== Proteome of human iPSCs on day 2 of definitive endoderm differentiation with an FGF receptor-inhibiting covalent fragment ==

Human induced pluripotent stem cells were directed toward definitive endoderm, a step that relies on WNT, NODAL/activin and FGF signalling. Cultures were differentiated in vehicle or in one of two concentrations of PP1071, an azetidine acrylamide covalent fragment. PP1071 blocks FGF receptors by reacting with a conserved cysteine in their ATP-binding P-loop. Whole-cell proteomes were collected on day 2.

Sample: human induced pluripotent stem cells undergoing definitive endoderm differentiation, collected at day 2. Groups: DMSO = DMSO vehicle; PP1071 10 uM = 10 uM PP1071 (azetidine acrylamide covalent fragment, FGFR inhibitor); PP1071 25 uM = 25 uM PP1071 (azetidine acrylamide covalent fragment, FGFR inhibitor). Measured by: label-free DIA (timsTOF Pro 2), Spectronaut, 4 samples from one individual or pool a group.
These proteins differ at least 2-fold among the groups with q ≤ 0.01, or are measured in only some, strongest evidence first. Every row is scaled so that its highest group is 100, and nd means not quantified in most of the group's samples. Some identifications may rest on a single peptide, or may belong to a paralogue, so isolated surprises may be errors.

15-hydroxyprostaglandin dehydrogenase [NAD(+)] (HPGD); DMSO = 11, PP1071 10 uM = 92, PP1071 25 uM = 100
Versican core protein (VCAN); DMSO = 28, PP1071 10 uM = 97, PP1071 25 uM = 100
Eomesodermin homolog (EOMES); DMSO = 100, PP1071 10 uM = 36, PP1071 25 uM = 19
Cerberus (CER1); DMSO = 100, PP1071 10 uM = 29, PP1071 25 uM = 19
Dickkopf-related protein 4 (DKK4); DMSO = 100, PP1071 10 uM = 4, PP1071 25 uM = nd
Dickkopf-related protein 1 (DKK1); DMSO = 100, PP1071 10 uM = 36, PP1071 25 uM = 24
Ephrin type-A receptor 2 (EPHA2); DMSO = 100, PP1071 10 uM = 40, PP1071 25 uM = 33
Homeobox protein MIXL1 (MIXL1); DMSO = 100, PP1071 10 uM = 46, PP1071 25 uM = 28
Left-right determination factor 2 (LEFTY2); DMSO = 22, PP1071 10 uM = 100, PP1071 25 uM = 76
Semaphorin-3C (SEMA3C); DMSO = 28, PP1071 10 uM = 84, PP1071 25 uM = 100
Leucine-rich repeat transmembrane protein FLRT3 (FLRT3); DMSO = 100, PP1071 10 uM = 36, PP1071 25 uM = 30
Homeobox protein GBX-2 (GBX2); DMSO = 26, PP1071 10 uM = 98, PP1071 25 uM = 100
Cyclin-dependent kinase inhibitor 1C (CDKN1C); DMSO = 26, PP1071 10 uM = 62, PP1071 25 uM = 100
T-box transcription factor T (TBXT); DMSO = 100, PP1071 10 uM = 41, PP1071 25 uM = 36
Isoaspartyl peptidase/L-asparaginase (ASRGL1); DMSO = 43, PP1071 10 uM = 100, PP1071 25 uM = 100
LIM/homeobox protein Lhx1 (LHX1/LHX5); DMSO = 100, PP1071 10 uM = nd, PP1071 25 uM = 17
Glia-derived nexin (SERPINE2); DMSO = 100, PP1071 10 uM = 42, PP1071 25 uM = 40
Serpin B9 (SERPINB9); DMSO = 48, PP1071 10 uM = 98, PP1071 25 uM = 100
Fibroblast growth factor receptor 1 (FGFR1); DMSO = 40, PP1071 10 uM = 85, PP1071 25 uM = 100
Transforming growth factor beta-1 proprotein (TGFB1); DMSO = 100, PP1071 10 uM = 38, PP1071 25 uM = 39
Endogenous retrovirus group K member 5 Gag polyprotein (ERVK-5); DMSO = 26, PP1071 10 uM = 87, PP1071 25 uM = 100
Protein jagged-1 (JAG1); DMSO = 33, PP1071 10 uM = 75, PP1071 25 uM = 100
Protein sprouty homolog 4 (SPRY4); DMSO = 100, PP1071 10 uM = 14, PP1071 25 uM = 31
Transcription factor GATA-6 (GATA6); DMSO = 100, PP1071 10 uM = 26, PP1071 25 uM = 38
Leucine zipper putative tumor suppressor 1 (LZTS1); DMSO = 100, PP1071 10 uM = 50, PP1071 25 uM = 46
Zinc finger protein ZIC 2 (ZIC2); DMSO = 100, PP1071 10 uM = 53, PP1071 25 uM = 41
Apelin receptor (APLNR); DMSO = 100, PP1071 10 uM = nd, PP1071 25 uM = 30
Transcription factor SOX-2 (SOX2); DMSO = 39, PP1071 10 uM = 96, PP1071 25 uM = 100
Ephrin type-A receptor 1 (EPHA1); DMSO = 100, PP1071 10 uM = 51, PP1071 25 uM = 50
Protein wntless homolog (WLS); DMSO = 49, PP1071 10 uM = 87, PP1071 25 uM = 100
Left-right determination factor 1 (LEFTY1); DMSO = 39, PP1071 10 uM = 100, PP1071 25 uM = 80
Endogenous retrovirus group K member 8 Gag polyprotein (ERVK-8/ERVK-9/ERVK-7/…); DMSO = 39, PP1071 10 uM = 95, PP1071 25 uM = 100
Ephrin type-A receptor 4 (EPHA4); DMSO = 100, PP1071 10 uM = 49, PP1071 25 uM = 42
Homeobox even-skipped homolog protein 1 (EVX1); DMSO = 100, PP1071 10 uM = 62, PP1071 25 uM = 46
Fibulin-1 (FBLN1); DMSO = 50, PP1071 10 uM = 92, PP1071 25 uM = 100
Antiviral innate immune response receptor RIG-I (RIGI); DMSO = 100, PP1071 10 uM = 57, PP1071 25 uM = 48
Frizzled-7 (FZD7); DMSO = 100, PP1071 10 uM = 42, PP1071 25 uM = 42
EGF domain-specific O-linked N-acetylglucosamine transferase (EOGT); DMSO = 100, PP1071 10 uM = 57, PP1071 25 uM = 49
Olfactomedin-like protein 3 (OLFML3); DMSO = 39, PP1071 10 uM = 96, PP1071 25 uM = 100
Beta-arrestin-1 (ARRB1); DMSO = 100, PP1071 10 uM = 60, PP1071 25 uM = 49
Mothers against decapentaplegic homolog 3 (SMAD3); DMSO = 45, PP1071 10 uM = 91, PP1071 25 uM = 100
Cdc42 effector protein 1 (CDC42EP1); DMSO = 100, PP1071 10 uM = 45, PP1071 25 uM = 49
Cochlin (COCH); DMSO = 100, PP1071 10 uM = 43, PP1071 25 uM = 41
Transmembrane protein 35B (TMEM35B); DMSO = 100, PP1071 10 uM = 57, PP1071 25 uM = 42
Phospholipid phosphatase 3 (PLPP3); DMSO = 47, PP1071 10 uM = 88, PP1071 25 uM = 100
E3 ubiquitin-protein ligase TRIM36 (TRIM36); DMSO = 100, PP1071 10 uM = 63, PP1071 25 uM = 49
Suppressor of cytokine signaling 2 (SOCS2); DMSO = 37, PP1071 10 uM = 84, PP1071 25 uM = 100
Leucine-rich repeat neuronal protein 1 (LRRN1); DMSO = 50, PP1071 10 uM = 78, PP1071 25 uM = 100
Protein Wnt-5a (WNT5A); DMSO = 100, PP1071 10 uM = 52, PP1071 25 uM = 47
Mesoderm posterior protein 1 (MESP1); DMSO = 100, PP1071 10 uM = 37, PP1071 25 uM = nd
Procollagen C-endopeptidase enhancer 2 (PCOLCE2); DMSO = 49, PP1071 10 uM = 85, PP1071 25 uM = 100
Zinc finger and BTB domain-containing protein 14 (ZBTB14); DMSO = 86, PP1071 10 uM = 39, PP1071 25 uM = 100
Cytochrome P450 1B1 (CYP1B1); DMSO = 100, PP1071 10 uM = 53, PP1071 25 uM = 40
Delta-like protein 3 (DLL3); DMSO = 100, PP1071 10 uM = 40, PP1071 25 uM = 53
Arrestin-C (ARR3); DMSO = 100, PP1071 10 uM = 57, PP1071 25 uM = 50
E3 SUMO-protein ligase PIAS3 (PIAS3); DMSO = 100, PP1071 10 uM = 47, PP1071 25 uM = 52
Glycolipid transfer protein (GLTP); DMSO = 100, PP1071 10 uM = 47, PP1071 25 uM = 49

Transcription factors of the primitive streak and early endoderm, including EOMES, MIXL1, TBXT, GATA6 and LHX1, reach their highest levels with vehicle, as do the secreted antagonists CER1, DKK1 and DKK4. All of these are lower with the inhibitor. The FGF feedback target SPRY4 falls sharply under treatment, which fits FGF receptor blockade. The pluripotency factor SOX2 stays higher in treated cells. All replicates derive from a single individual's cell line, so they are repeat cultures, not independent donors.